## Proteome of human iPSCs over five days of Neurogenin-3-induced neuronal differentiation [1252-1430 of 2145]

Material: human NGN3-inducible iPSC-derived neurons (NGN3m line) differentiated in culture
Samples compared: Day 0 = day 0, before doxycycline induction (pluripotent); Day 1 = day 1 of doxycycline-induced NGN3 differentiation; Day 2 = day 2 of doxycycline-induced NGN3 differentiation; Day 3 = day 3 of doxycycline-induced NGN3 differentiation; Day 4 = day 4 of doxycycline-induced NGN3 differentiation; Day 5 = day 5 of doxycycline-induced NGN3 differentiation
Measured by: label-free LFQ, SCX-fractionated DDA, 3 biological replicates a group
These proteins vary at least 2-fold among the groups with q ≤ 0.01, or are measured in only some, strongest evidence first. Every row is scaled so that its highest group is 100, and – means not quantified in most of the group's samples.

Leucine-rich repeat and calponin homology domain-containing protein 2 (LRCH2): Day 0 = –, Day 1 = 42, Day 2 = 52, Day 3 = 67, Day 4 = 100, Day 5 = 80; NADH dehydrogenase [ubiquinone] 1 alpha subcomplex subunit 2 (NDUFA2): Day 0 = 53, Day 1 = 51, Day 2 = 53, Day 3 = 41, Day 4 = 49, Day 5 = 100; 17S U2 SnRNP complex component HTATSF1 (HTATSF1): Day 0 = 63, Day 1 = 69, Day 2 = 89, Day 3 = 100, Day 4 = 92, Day 5 = 43; Mitochondrial import inner membrane translocase subunit Tim8 B (TIMM8B): Day 0 = 100, Day 1 = 73, Day 2 = 53, Day 3 = 37, Day 4 = 30, Day 5 = 46; BMP-2-inducible protein kinase (BMP2K): Day 0 = 99, Day 1 = 100, Day 2 = 75, Day 3 = 66, Day 4 = 32, Day 5 = –; Cyclin-A2 (CCNA2): Day 0 = 100, Day 1 = 48, Day 2 = 50, Day 3 = 35, Day 4 = –, Day 5 = –; E3 UFM1-protein ligase 1 (UFL1): Day 0 = 49, Day 1 = 50, Day 2 = 55, Day 3 = 75, Day 4 = 98, Day 5 = 100; Partitioning defective 3 homolog (PARD3): Day 0 = 76, Day 1 = 100, Day 2 = 97, Day 3 = 69, Day 4 = 56, Day 5 = 45; Tubulin-specific chaperone A (TBCA): Day 0 = 43, Day 1 = 88, Day 2 = 92, Day 3 = 100, Day 4 = 83, Day 5 = 38; E3 ubiquitin-protein ligase BRE1A (RNF20): Day 0 = 88, Day 1 = 100, Day 2 = 98, Day 3 = 98, Day 4 = 80, Day 5 = 49; Thioredoxin-related transmembrane protein 4 (TMX4): Day 0 = –, Day 1 = –, Day 2 = –, Day 3 = –, Day 4 = 31, Day 5 = 100; Coiled-coil domain-containing protein 85C (CCDC85C): Day 0 = –, Day 1 = 52, Day 2 = 100, Day 3 = 69, Day 4 = 41, Day 5 = 53; 26S proteasome non-ATPase regulatory subunit 9 (PSMD9): Day 0 = 42, Day 1 = 80, Day 2 = 100, Day 3 = 89, Day 4 = 77, Day 5 = 58; Phosphomannomutase 2 (PMM2): Day 0 = 100, Day 1 = 86, Day 2 = 85, Day 3 = 91, Day 4 = 66, Day 5 = 42; Ras-related protein Rab-3B (RAB3B): Day 0 = 83, Day 1 = 100, Day 2 = 84, Day 3 = 83, Day 4 = 53, Day 5 = 29.
NEDD8-activating enzyme E1 catalytic subunit (UBA3): Day 0 = 68, Day 1 = 74, Day 2 = 98, Day 3 = 100, Day 4 = 85, Day 5 = 43; Isoleucine--tRNA ligase, mitochondrial (IARS2): Day 0 = 60, Day 1 = 50, Day 2 = 55, Day 3 = 58, Day 4 = 70, Day 5 = 100; Small COPII coat GTPase SAR1A (SAR1A): Day 0 = 35, Day 1 = 100, Day 2 = 94, Day 3 = 65, Day 4 = 72, Day 5 = 56; DNA polymerase alpha subunit B (POLA2): Day 0 = 60, Day 1 = 100, Day 2 = 96, Day 3 = 71, Day 4 = 39, Day 5 = –; Gamma-adducin (ADD3): Day 0 = 100, Day 1 = 59, Day 2 = 45, Day 3 = 37, Day 4 = 36, Day 5 = 45; ATP synthase peripheral stalk subunit OSCP, mitochondrial (ATP5PO): Day 0 = 49, Day 1 = 51, Day 2 = 58, Day 3 = 66, Day 4 = 71, Day 5 = 100; Vesicle-fusing ATPase (NSF): Day 0 = 49, Day 1 = 56, Day 2 = 70, Day 3 = 85, Day 4 = 87, Day 5 = 100; Heterogeneous nuclear ribonucleoprotein A3 (HNRNPA3): Day 0 = 38, Day 1 = 55, Day 2 = 65, Day 3 = 73, Day 4 = 77, Day 5 = 100; ATP synthase peripheral stalk subunit b, mitochondrial (ATP5PB): Day 0 = 45, Day 1 = 46, Day 2 = 54, Day 3 = 65, Day 4 = 80, Day 5 = 100; Protein timeless homolog (TIMELESS): Day 0 = 100, Day 1 = 83, Day 2 = 75, Day 3 = 80, Day 4 = 31, Day 5 = –; Golgi-associated plant pathogenesis-related protein 1 (GLIPR2): Day 0 = –, Day 1 = 41, Day 2 = 78, Day 3 = 78, Day 4 = 86, Day 5 = 100; Probable serine carboxypeptidase CPVL (CPVL): Day 0 = 44, Day 1 = 46, Day 2 = 55, Day 3 = 85, Day 4 = 100, Day 5 = 94; Peptidyl-prolyl cis-trans isomerase FKBP1A (FKBP1A): Day 0 = 62, Day 1 = 69, Day 2 = 84, Day 3 = 100, Day 4 = 90, Day 5 = 41; Testin (TES): Day 0 = 54, Day 1 = 100, Day 2 = 92, Day 3 = 66, Day 4 = 52, Day 5 = 36; Paxillin (PXN): Day 0 = 100, Day 1 = 44, Day 2 = 54, Day 3 = 44, Day 4 = 29, Day 5 = 54.
3'-5' exoribonuclease HELZ2 (HELZ2): Day 0 = –, Day 1 = –, Day 2 = –, Day 3 = 29, Day 4 = 61, Day 5 = 100; Translation initiation factor IF-2, mitochondrial (MTIF2): Day 0 = 85, Day 1 = 52, Day 2 = 46, Day 3 = 37, Day 4 = 58, Day 5 = 100; Structural maintenance of chromosomes protein 2 (SMC2): Day 0 = 69, Day 1 = 95, Day 2 = 100, Day 3 = 88, Day 4 = 61, Day 5 = 46; Isocitrate dehydrogenase [NAD] subunit alpha, mitochondrial (IDH3A): Day 0 = 39, Day 1 = 41, Day 2 = 54, Day 3 = 68, Day 4 = 75, Day 5 = 100; Receptor-type tyrosine-protein phosphatase F (PTPRF): Day 0 = 78, Day 1 = –, Day 2 = 40, Day 3 = 34, Day 4 = 72, Day 5 = 100; FAS-associated factor 2 (FAF2): Day 0 = 43, Day 1 = 45, Day 2 = 47, Day 3 = 51, Day 4 = 53, Day 5 = 100; Zinc finger protein 428 (ZNF428): Day 0 = 38, Day 1 = 44, Day 2 = 56, Day 3 = 72, Day 4 = 65, Day 5 = 100; Epoxide hydrolase 1 (EPHX1): Day 0 = 45, Day 1 = 55, Day 2 = 75, Day 3 = 93, Day 4 = 81, Day 5 = 100; RNA-binding protein MEX3A (MEX3A): Day 0 = 70, Day 1 = 58, Day 2 = 40, Day 3 = 57, Day 4 = 73, Day 5 = 100; Eukaryotic translation initiation factor 5 (EIF5): Day 0 = 68, Day 1 = 86, Day 2 = 100, Day 3 = 76, Day 4 = 64, Day 5 = 47; Zinc finger protein 608 (ZNF608): Day 0 = 37, Day 1 = 68, Day 2 = 53, Day 3 = 75, Day 4 = 100, Day 5 = 80; Electrogenic aspartate/glutamate antiporter SLC25A13, mitochondrial (SLC25A13): Day 0 = 55, Day 1 = 48, Day 2 = 51, Day 3 = 63, Day 4 = 61, Day 5 = 100; NEDD4-binding protein 2 (N4BP2): Day 0 = 100, Day 1 = 79, Day 2 = 45, Day 3 = 48, Day 4 = 30, Day 5 = –; Glypican-2 (GPC2): Day 0 = –, Day 1 = –, Day 2 = –, Day 3 = –, Day 4 = 40, Day 5 = 100; Translocation protein SEC63 homolog (SEC63): Day 0 = 54, Day 1 = 56, Day 2 = 50, Day 3 = 58, Day 4 = 73, Day 5 = 100.
Serine/threonine-protein kinase MARK2 (MARK2): Day 0 = 45, Day 1 = 47, Day 2 = 45, Day 3 = 43, Day 4 = 57, Day 5 = 100; Diablo IAP-binding mitochondrial protein (DIABLO): Day 0 = 52, Day 1 = 35, Day 2 = 45, Day 3 = 66, Day 4 = 65, Day 5 = 100; Teneurin-3 (TENM3): Day 0 = 63, Day 1 = 31, Day 2 = 34, Day 3 = 37, Day 4 = 49, Day 5 = 100; Adenosine 5'-monophosphoramidase HINT3 (HINT3): Day 0 = –, Day 1 = –, Day 2 = –, Day 3 = 34, Day 4 = 52, Day 5 = 100; ATP synthase F(0) complex subunit g, mitochondrial (ATP5MG): Day 0 = 57, Day 1 = 54, Day 2 = 47, Day 3 = 83, Day 4 = 86, Day 5 = 100; Replication factor C subunit 1 (RFC1): Day 0 = 100, Day 1 = 88, Day 2 = 92, Day 3 = 77, Day 4 = 56, Day 5 = 47; Acyl carrier protein, mitochondrial (NDUFAB1): Day 0 = 35, Day 1 = 69, Day 2 = 82, Day 3 = 96, Day 4 = 100, Day 5 = 97; Glutaredoxin-related protein 5, mitochondrial (GLRX5): Day 0 = 39, Day 1 = 29, Day 2 = 40, Day 3 = 38, Day 4 = 38, Day 5 = 100; ATP synthase F(0) complex subunit e, mitochondrial (ATP5ME): Day 0 = 44, Day 1 = 47, Day 2 = 53, Day 3 = 57, Day 4 = 80, Day 5 = 100; Tubulin--tyrosine ligase-like protein 12 (TTLL12): Day 0 = 100, Day 1 = 86, Day 2 = 66, Day 3 = 61, Day 4 = 48, Day 5 = 43; Cold shock domain-containing protein E1 (CSDE1): Day 0 = 88, Day 1 = 100, Day 2 = 82, Day 3 = 67, Day 4 = 60, Day 5 = 48; Transmembrane protein 192 (TMEM192): Day 0 = 37, Day 1 = 35, Day 2 = 37, Day 3 = 36, Day 4 = 51, Day 5 = 100; Ral GTPase-activating protein subunit beta (RALGAPB): Day 0 = 49, Day 1 = 45, Day 2 = 35, Day 3 = 66, Day 4 = 80, Day 5 = 100; EH domain-containing protein 2 (EHD2): Day 0 = –, Day 1 = 36, Day 2 = 100, Day 3 = 70, Day 4 = –, Day 5 = –; Aldehyde dehydrogenase X, mitochondrial (ALDH1B1): Day 0 = 100, Day 1 = 69, Day 2 = 60, Day 3 = 49, Day 4 = 52, Day 5 = 63.
Sister chromatid cohesion protein DCC1 (DSCC1): Day 0 = 97, Day 1 = 99, Day 2 = 100, Day 3 = 78, Day 4 = 64, Day 5 = 43; Translationally-controlled tumor protein (TPT1): Day 0 = 71, Day 1 = 95, Day 2 = 100, Day 3 = 69, Day 4 = 60, Day 5 = 41; CD99 antigen-like protein 2 (CD99L2): Day 0 = –, Day 1 = –, Day 2 = –, Day 3 = 30, Day 4 = 62, Day 5 = 100; Protein Niban 2 (NIBAN2): Day 0 = 100, Day 1 = 57, Day 2 = 39, Day 3 = 57, Day 4 = 71, Day 5 = 73; Lysine-specific demethylase 5B (KDM5B): Day 0 = 70, Day 1 = 62, Day 2 = 47, Day 3 = 37, Day 4 = 61, Day 5 = 100; Zinc finger CCHC domain-containing protein 3 (ZCCHC3): Day 0 = 100, Day 1 = 87, Day 2 = 92, Day 3 = 84, Day 4 = 74, Day 5 = 40; Mitochondrial carrier homolog 2 (MTCH2): Day 0 = 31, Day 1 = 36, Day 2 = 55, Day 3 = 100, Day 4 = 63, Day 5 = 84; Thioredoxin, mitochondrial (TXN2): Day 0 = 47, Day 1 = 39, Day 2 = 48, Day 3 = 49, Day 4 = 69, Day 5 = 100; Protein LSM14 homolog A (LSM14A): Day 0 = 100, Day 1 = 98, Day 2 = 89, Day 3 = 69, Day 4 = 65, Day 5 = 49; WD repeat-containing protein 70 (WDR70): Day 0 = 64, Day 1 = 82, Day 2 = 89, Day 3 = 100, Day 4 = 84, Day 5 = 41; Mitochondrial amidoxime-reducing component 1 (MTARC1): Day 0 = 100, Day 1 = 45, Day 2 = 39, Day 3 = 38, Day 4 = 44, Day 5 = 54; Kinetochore protein Spc25 (SPC25): Day 0 = 77, Day 1 = 77, Day 2 = 100, Day 3 = 79, Day 4 = 47, Day 5 = 35; Protein strawberry notch homolog 1 (SBNO1): Day 0 = 100, Day 1 = 85, Day 2 = 72, Day 3 = 53, Day 4 = 48, Day 5 = 32; SWI/SNF-related matrix-associated actin-dependent regulator of chromatin subfamily D member 1 (SMARCD1): Day 0 = 48, Day 1 = 66, Day 2 = 70, Day 3 = 71, Day 4 = 91, Day 5 = 100; Eukaryotic translation initiation factor 3 subunit E (EIF3E): Day 0 = 73, Day 1 = 89, Day 2 = 76, Day 3 = 100, Day 4 = 72, Day 5 = 41.
DNA repair nuclease/redox regulator APEX1 (APEX1): Day 0 = 51, Day 1 = 71, Day 2 = 74, Day 3 = 100, Day 4 = 74, Day 5 = 39; Integral membrane protein 2C (ITM2C): Day 0 = 100, Day 1 = 39, Day 2 = –, Day 3 = –, Day 4 = –, Day 5 = –; Ligand-dependent nuclear receptor-interacting factor 1 (LRIF1): Day 0 = 41, Day 1 = 100, Day 2 = 45, Day 3 = 23, Day 4 = 40, Day 5 = 65; Phosphatidylserine lipase ABHD16A (ABHD16A): Day 0 = –, Day 1 = 41, Day 2 = 33, Day 3 = 40, Day 4 = 61, Day 5 = 100; DNA replication complex GINS protein PSF3 (GINS3): Day 0 = 56, Day 1 = 82, Day 2 = 100, Day 3 = 82, Day 4 = 44, Day 5 = –; Kinesin-1 heavy chain (KIF5B): Day 0 = 50, Day 1 = 67, Day 2 = 87, Day 3 = 89, Day 4 = 86, Day 5 = 100; STE20/SPS1-related proline-alanine-rich protein kinase (STK39): Day 0 = –, Day 1 = 40, Day 2 = –, Day 3 = 39, Day 4 = 100, Day 5 = –; Vesicle-associated membrane protein 8 (VAMP8): Day 0 = 70, Day 1 = 100, Day 2 = 65, Day 3 = 38, Day 4 = –, Day 5 = –; CAP-Gly domain-containing linker protein 2 (CLIP2): Day 0 = –, Day 1 = –, Day 2 = 33, Day 3 = 48, Day 4 = 67, Day 5 = 100; Exportin-T (XPOT): Day 0 = 85, Day 1 = 95, Day 2 = 82, Day 3 = 100, Day 4 = 62, Day 5 = 41; Cell surface hyaluronidase CEMIP2 (CEMIP2): Day 0 = 41, Day 1 = 48, Day 2 = 39, Day 3 = 40, Day 4 = 61, Day 5 = 100; Ganglioside-induced differentiation-associated protein 2 (GDAP2): Day 0 = –, Day 1 = 43, Day 2 = 65, Day 3 = 83, Day 4 = 96, Day 5 = 100; Guanine nucleotide-binding protein-like 3 (GNL3): Day 0 = 100, Day 1 = 58, Day 2 = 48, Day 3 = 54, Day 4 = 58, Day 5 = 60; General transcription factor IIF subunit 1 (GTF2F1): Day 0 = 81, Day 1 = 100, Day 2 = 99, Day 3 = 85, Day 4 = 78, Day 5 = 42; Ribosome biogenesis protein NSA2 homolog (NSA2): Day 0 = 92, Day 1 = 71, Day 2 = 45, Day 3 = 38, Day 4 = 47, Day 5 = 100.
Heterogeneous nuclear ribonucleoprotein U (HNRNPU): Day 0 = 50, Day 1 = 63, Day 2 = 67, Day 3 = 66, Day 4 = 79, Day 5 = 100; LIM domain-containing protein 1 (LIMD1): Day 0 = 71, Day 1 = 100, Day 2 = 97, Day 3 = 63, Day 4 = 40, Day 5 = –; Syntaxin-8 (STX8): Day 0 = 47, Day 1 = 40, Day 2 = 44, Day 3 = 32, Day 4 = 38, Day 5 = 100; TBC1 domain family member 24 (TBC1D24): Day 0 = –, Day 1 = –, Day 2 = –, Day 3 = 30, Day 4 = 64, Day 5 = 100; Rho GTPase-activating protein 35 (ARHGAP35): Day 0 = 58, Day 1 = 44, Day 2 = 44, Day 3 = 42, Day 4 = 70, Day 5 = 100; Lysine-specific demethylase 3B (KDM3B): Day 0 = 100, Day 1 = 90, Day 2 = 97, Day 3 = 93, Day 4 = 85, Day 5 = 46; Serine protease FAM111B (FAM111B): Day 0 = 69, Day 1 = 100, Day 2 = 70, Day 3 = 34, Day 4 = –, Day 5 = –; Poly(rC)-binding protein 4 (PCBP4): Day 0 = –, Day 1 = 42, Day 2 = 59, Day 3 = 79, Day 4 = 100, Day 5 = 92; Utrophin (UTRN): Day 0 = 100, Day 1 = 23, Day 2 = 21, Day 3 = –, Day 4 = 18, Day 5 = 25; Selenoprotein F (SELENOF): Day 0 = 57, Day 1 = 33, Day 2 = 41, Day 3 = 42, Day 4 = 40, Day 5 = 100; Biorientation of chromosomes in cell division protein 1-like 1 (BOD1L1): Day 0 = 86, Day 1 = 92, Day 2 = 97, Day 3 = 100, Day 4 = 89, Day 5 = 42; Galactokinase (GALK1): Day 0 = 44, Day 1 = 46, Day 2 = 70, Day 3 = 100, Day 4 = 89, Day 5 = 60; Immunoglobulin superfamily DCC subclass member 3 (IGDCC3): Day 0 = –, Day 1 = –, Day 2 = –, Day 3 = –, Day 4 = 38, Day 5 = 100; Heterogeneous nuclear ribonucleoproteins A2/B1 (HNRNPA2B1): Day 0 = 42, Day 1 = 69, Day 2 = 75, Day 3 = 77, Day 4 = 85, Day 5 = 100; GTP-binding nuclear protein Ran (RAN): Day 0 = 65, Day 1 = 91, Day 2 = 100, Day 3 = 87, Day 4 = 71, Day 5 = 49.
Protein arginine N-methyltransferase 3 (PRMT3): Day 0 = 100, Day 1 = 72, Day 2 = 75, Day 3 = 70, Day 4 = 47, Day 5 = 44; RNA-binding protein 4B (RBM4B): Day 0 = –, Day 1 = –, Day 2 = 36, Day 3 = 28, Day 4 = 45, Day 5 = 100; Elongation factor-like GTPase 1 (EFL1): Day 0 = 100, Day 1 = 78, Day 2 = 59, Day 3 = 59, Day 4 = 60, Day 5 = 41; Disintegrin and metalloproteinase domain-containing protein 11 (ADAM11): Day 0 = –, Day 1 = –, Day 2 = –, Day 3 = –, Day 4 = 42, Day 5 = 100; eEF1A lysine and N-terminal methyltransferase (METTL13): Day 0 = 100, Day 1 = 69, Day 2 = 56, Day 3 = 54, Day 4 = 47, Day 5 = 46; Choline/ethanolamine transporter FLVCR1 (FLVCR1): Day 0 = 43, Day 1 = 100, Day 2 = 63, Day 3 = 37, Day 4 = 33, Day 5 = –; Polyadenylate-binding protein 4 (PABPC4): Day 0 = 75, Day 1 = 100, Day 2 = 89, Day 3 = 73, Day 4 = 59, Day 5 = 45; Enoyl-CoA hydratase, mitochondrial (ECHS1): Day 0 = 56, Day 1 = 49, Day 2 = 49, Day 3 = 58, Day 4 = 63, Day 5 = 100; CD63 antigen (CD63): Day 0 = 30, Day 1 = 45, Day 2 = 90, Day 3 = 100, Day 4 = 75, Day 5 = 93; Delta-like protein 1 (DLL1): Day 0 = –, Day 1 = 100, Day 2 = 92, Day 3 = 36, Day 4 = –, Day 5 = –; Sodium/potassium-transporting ATPase subunit beta-3 (ATP1B3): Day 0 = 100, Day 1 = 60, Day 2 = 48, Day 3 = 50, Day 4 = 63, Day 5 = 84; Serine/threonine-protein kinase WNK2 (WNK2): Day 0 = 57, Day 1 = 100, Day 2 = 99, Day 3 = 31, Day 4 = –, Day 5 = 38; Tyrosine-protein phosphatase non-receptor type 12 (PTPN12): Day 0 = 100, Day 1 = 78, Day 2 = 70, Day 3 = 54, Day 4 = 55, Day 5 = 46; Glyceraldehyde-3-phosphate dehydrogenase (GAPDH): Day 0 = 68, Day 1 = 100, Day 2 = 88, Day 3 = 72, Day 4 = 60, Day 5 = 45; Protein DEK (DEK): Day 0 = 80, Day 1 = 99, Day 2 = 100, Day 3 = 95, Day 4 = 79, Day 5 = 46.
Transducin-like enhancer protein 3 (TLE3): Day 0 = 70, Day 1 = 84, Day 2 = 100, Day 3 = 100, Day 4 = 74, Day 5 = 47; Cullin-4A (CUL4A): Day 0 = 100, Day 1 = 78, Day 2 = 67, Day 3 = 55, Day 4 = 50, Day 5 = 43; H/ACA ribonucleoprotein complex subunit 2 (NHP2): Day 0 = 73, Day 1 = 52, Day 2 = 45, Day 3 = 54, Day 4 = 50, Day 5 = 100; ATP synthase F(1) complex subunit gamma, mitochondrial (ATP5F1C): Day 0 = 48, Day 1 = 46, Day 2 = 59, Day 3 = 60, Day 4 = 74, Day 5 = 100; Phosphoglycerate mutase 1 (PGAM1): Day 0 = 92, Day 1 = 100, Day 2 = 97, Day 3 = 81, Day 4 = 63, Day 5 = 49; Exocyst complex component 8 (EXOC8): Day 0 = 49, Day 1 = 41, Day 2 = 39, Day 3 = 32, Day 4 = 42, Day 5 = 100; Large ribosomal subunit protein eL22 (RPL22): Day 0 = 100, Day 1 = 93, Day 2 = 81, Day 3 = 70, Day 4 = 62, Day 5 = 44; Serine/threonine-protein phosphatase PP1-beta catalytic subunit (PPP1CB): Day 0 = 49, Day 1 = 53, Day 2 = 58, Day 3 = 62, Day 4 = 69, Day 5 = 100; Disheveled-associated activator of morphogenesis 1 (DAAM1): Day 0 = 47, Day 1 = 44, Day 2 = 40, Day 3 = 47, Day 4 = 58, Day 5 = 100; Probable ATP-dependent RNA helicase DHX37 (DHX37): Day 0 = 100, Day 1 = 68, Day 2 = 54, Day 3 = 50, Day 4 = 53, Day 5 = 43; Zinc finger protein 532 (ZNF532): Day 0 = 100, Day 1 = 53, Day 2 = 47, Day 3 = 52, Day 4 = 61, Day 5 = 76; Cell division cycle protein 27 homolog (CDC27): Day 0 = 81, Day 1 = 90, Day 2 = 100, Day 3 = 81, Day 4 = 63, Day 5 = 49; Large ribosomal subunit protein mL55 (MRPL55): Day 0 = 50, Day 1 = 40, Day 2 = 38, Day 3 = 31, Day 4 = 46, Day 5 = 100; Semaphorin-6D (SEMA6D): Day 0 = –, Day 1 = –, Day 2 = –, Day 3 = –, Day 4 = 40, Day 5 = 100; Transmembrane protein 209 (TMEM209): Day 0 = 48, Day 1 = 44, Day 2 = 41, Day 3 = 64, Day 4 = 70, Day 5 = 100.
Methylmalonate-semialdehyde/malonate-semialdehyde dehydrogenase [acylating], mitochondrial (ALDH6A1): Day 0 = 49, Day 1 = 52, Day 2 = 54, Day 3 = 66, Day 4 = 75, Day 5 = 100; Multifunctional protein CAD (CAD): Day 0 = 100, Day 1 = 74, Day 2 = 59, Day 3 = 68, Day 4 = 47, Day 5 = 54; Homeobox protein cut-like 1 (CUX1): Day 0 = 81, Day 1 = 65, Day 2 = 40, Day 3 = 36, Day 4 = 61, Day 5 = 100; SHC-transforming protein 1 (SHC1): Day 0 = 100, Day 1 = 77, Day 2 = 64, Day 3 = 54, Day 4 = 47, Day 5 = 85; Intermembrane lipid transfer protein VPS13C (VPS13C): Day 0 = 35, Day 1 = 46, Day 2 = 63, Day 3 = 93, Day 4 = 96, Day 5 = 100; Actin-related protein 2/3 complex subunit 1B (ARPC1B): Day 0 = 76, Day 1 = 100, Day 2 = 84, Day 3 = 56, Day 4 = 59, Day 5 = 40; Peroxisomal acyl-coenzyme A oxidase 3 (ACOX3): Day 0 = 38, Day 1 = 33, Day 2 = 40, Day 3 = 35, Day 4 = 49, Day 5 = 100; Telomeric repeat-binding factor 2 (TERF2): Day 0 = 35, Day 1 = 59, Day 2 = 73, Day 3 = 80, Day 4 = 100, Day 5 = 84; Fructose-2,6-bisphosphatase TIGAR (TIGAR): Day 0 = 41, Day 1 = 74, Day 2 = 95, Day 3 = 100, Day 4 = 91, Day 5 = 40; Acyl-CoA 6-desaturase (FADS2): Day 0 = 100, Day 1 = 79, Day 2 = 50, Day 3 = 44, Day 4 = 57, Day 5 = 83; Ras-related protein Rab-2A (RAB2A): Day 0 = 54, Day 1 = 50, Day 2 = 46, Day 3 = 59, Day 4 = 64, Day 5 = 100; Cysteine-rich protein 2 (CRIP2): Day 0 = –, Day 1 = –, Day 2 = –, Day 3 = –, Day 4 = 38, Day 5 = 100; Methylcrotonoyl-CoA carboxylase subunit alpha, mitochondrial (MCCC1): Day 0 = 46, Day 1 = 46, Day 2 = 44, Day 3 = 50, Day 4 = 57, Day 5 = 100; Serine/arginine-rich splicing factor 10 (SRSF10): Day 0 = 38, Day 1 = 54, Day 2 = 67, Day 3 = 69, Day 4 = 73, Day 5 = 100; Prohibitin 1 (PHB1): Day 0 = 55, Day 1 = 47, Day 2 = 47, Day 3 = 51, Day 4 = 52, Day 5 = 100.
Serine/arginine-rich splicing factor 9 (SRSF9): Day 0 = 46, Day 1 = 57, Day 2 = 65, Day 3 = 72, Day 4 = 77, Day 5 = 100; ATP-dependent RNA helicase DDX54 (DDX54): Day 0 = 100, Day 1 = 53, Day 2 = 41, Day 3 = 46, Day 4 = 52, Day 5 = 74; ATP-dependent RNA helicase DDX3Y (DDX3Y): Day 0 = 100, Day 1 = 64, Day 2 = 55, Day 3 = –, Day 4 = 40, Day 5 = 52; Polycomb complex protein BMI-1 (COMMD3-BMI1): Day 0 = 49, Day 1 = 34, Day 2 = 77, Day 3 = 88, Day 4 = 79, Day 5 = 100; Peptidyl-prolyl cis-trans isomerase FKBP10 (FKBP10): Day 0 = 100, Day 1 = 56, Day 2 = 47, Day 3 = 55, Day 4 = 67, Day 5 = 72; Succinate dehydrogenase [ubiquinone] iron-sulfur subunit, mitochondrial (SDHB): Day 0 = 47, Day 1 = 48, Day 2 = 57, Day 3 = 79, Day 4 = 97, Day 5 = 100; Mitogen-activated protein kinase kinase kinase kinase 4 (MAP4K4): Day 0 = 57, Day 1 = 51, Day 2 = 49, Day 3 = 58, Day 4 = 64, Day 5 = 100; Protein FAM98A (FAM98A): Day 0 = 100, Day 1 = 64, Day 2 = 44, Day 3 = 44, Day 4 = 46, Day 5 = 62; Opioid growth factor receptor (OGFR): Day 0 = 45, Day 1 = 47, Day 2 = 75, Day 3 = 99, Day 4 = 100, Day 5 = 82; PC4 and SFRS1-interacting protein (PSIP1): Day 0 = 100, Day 1 = 85, Day 2 = 62, Day 3 = 56, Day 4 = 56, Day 5 = 48; Zinc finger protein 280C (ZNF280C): Day 0 = 41, Day 1 = 78, Day 2 = 75, Day 3 = 58, Day 4 = 74, Day 5 = 100; Thrombospondin type-1 domain-containing protein 7B (THSD7B): Day 0 = –, Day 1 = –, Day 2 = –, Day 3 = –, Day 4 = 35, Day 5 = 100; Eukaryotic translation initiation factor 1 (EIF1): Day 0 = 65, Day 1 = 100, Day 2 = 76, Day 3 = 60, Day 4 = 47, Day 5 = 48; Mitochondrial pyruvate carrier 2 (MPC2): Day 0 = 40, Day 1 = 65, Day 2 = 68, Day 3 = 90, Day 4 = 100, Day 5 = 92; tRNA (guanine-N(7)-)-methyltransferase (METTL1): Day 0 = 74, Day 1 = 100, Day 2 = 70, Day 3 = 61, Day 4 = 73, Day 5 = 35.
A-kinase anchor protein 17A (AKAP17A): Day 0 = 80, Day 1 = 64, Day 2 = 47, Day 3 = 41, Day 4 = 69, Day 5 = 100; E3 ubiquitin-protein ligase TRIM22 (TRIM22): Day 0 = –, Day 1 = 100, Day 2 = 63, Day 3 = 32, Day 4 = –, Day 5 = –; Trifunctional purine biosynthetic protein adenosine-3 (GART): Day 0 = 100, Day 1 = 85, Day 2 = 76, Day 3 = 63, Day 4 = 51, Day 5 = 49; CCHC-type zinc finger nucleic acid binding protein (CNBP): Day 0 = 53, Day 1 = 77, Day 2 = 91, Day 3 = 69, Day 4 = 100, Day 5 = 28; Hypermethylated in cancer 2 protein (HIC2): Day 0 = –, Day 1 = 38, Day 2 = 51, Day 3 = 41, Day 4 = 51, Day 5 = 100; Exosome complex component RRP46 (EXOSC5): Day 0 = 100, Day 1 = 59, Day 2 = 41, Day 3 = 64, Day 4 = 80, Day 5 = 67; Myotubularin-related protein 9 (MTMR9): Day 0 = 40, Day 1 = 54, Day 2 = 51, Day 3 = 55, Day 4 = 77, Day 5 = 100; Kelch-like protein 7 (KLHL7): Day 0 = 100, Day 1 = 42, Day 2 = 29, Day 3 = –, Day 4 = 36, Day 5 = 37; Pyruvate dehydrogenase E1 component subunit alpha, somatic form, mitochondrial (PDHA1): Day 0 = 49, Day 1 = 50, Day 2 = 52, Day 3 = 53, Day 4 = 67, Day 5 = 100; CXXC motif containing zinc binding protein (CZIB): Day 0 = 76, Day 1 = 100, Day 2 = 98, Day 3 = 99, Day 4 = 90, Day 5 = 46; Rho-related GTP-binding protein RhoN (RND2): Day 0 = –, Day 1 = 100, Day 2 = 77, Day 3 = 35, Day 4 = –, Day 5 = –; ATP-dependent RNA helicase DDX39A (DDX39A): Day 0 = 55, Day 1 = 47, Day 2 = 60, Day 3 = 81, Day 4 = 79, Day 5 = 100; E3 ubiquitin-protein ligase RAD18 (RAD18): Day 0 = 100, Day 1 = 93, Day 2 = 91, Day 3 = 71, Day 4 = 42, Day 5 = –; Thiopurine S-methyltransferase (TPMT): Day 0 = 100, Day 1 = 72, Day 2 = 64, Day 3 = 56, Day 4 = 50, Day 5 = 36.